== Urine lipids (positive-ion LC-MS) in human minimal change disease, focal segmental glomerulosclerosis and healthy controls ==

Minimal change disease and focal segmental glomerulosclerosis are glomerular diseases that injure podocytes and often cause nephrotic syndrome, with heavy loss of protein into the urine. In nephrotic syndrome, lipoproteins and albumin-bound lipids can cross the damaged filter, so urine can carry lipids normally confined to blood. Urine from patients with each disease and from healthy people was profiled by reversed-phase LC-MS in positive ion mode.

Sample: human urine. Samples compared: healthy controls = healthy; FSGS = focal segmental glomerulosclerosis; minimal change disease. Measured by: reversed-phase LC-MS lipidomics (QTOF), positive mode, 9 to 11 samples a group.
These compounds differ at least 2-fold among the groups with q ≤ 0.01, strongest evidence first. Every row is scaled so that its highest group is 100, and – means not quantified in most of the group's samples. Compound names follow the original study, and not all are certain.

metabolite,healthy controls,FSGS,minimal change disease
PC 34:3,8,100,58
CAR 18:2,5,35,100
PC P-36:4 or PC O-36:5,12,100,52
PC 36:4,14,100,61
PC 36:5,9,100,51
PC 38:5,16,100,57
SM 36:2;O2,17,95,100
PC 38:6,13,100,49
SM 34:2;O2,19,100,81
LPC 18:2,8,100,76
PC 32:2,13,100,44
PC 36:3,19,100,80
PE O-38:5,16,100,56
PC 34:2,19,100,86
PC 40:5,12,100,45
PC P-34:2 or PC O-34:3,8,100,62
PC 38:4,15,100,59
PC O-38:5,18,100,67
PC 40:8,18,100,71
PC 40:4,14,100,53
PC 33:2,19,100,66
PC 32:1,20,85,100
PC 40:6,14,100,36
CAR 16:0,11,55,100
PC O-36:3,12,100,77
LPC 20:4,10,100,65
LPC 16:0,14,94,100
PC 38:3,18,100,55
PC P-38:3 or PC O-38:4,9,100,63
LPC 18:1,13,100,63
CAR 18:1,15,53,100
PE 38:7,8,35,100
PC 35:1,10,100,68
CE 20:4,18,100,76
PC P-40:4 or PC O-40:5,17,100,56
CE 18:2,17,100,81

Most of the varying rows are phosphatidylcholines, ether or plasmalogen PCs and lysophosphatidylcholines. Most of these peak in the FSGS group and are far lower in controls, as expected if lipids from filtered plasma lipoproteins enter the urine. Acylcarnitines (CAR 18:2, 16:0, 18:1) peak in minimal change disease instead. Urine concentration varies between people and no dilution correction is stated, so some of this spread may reflect urine dilution.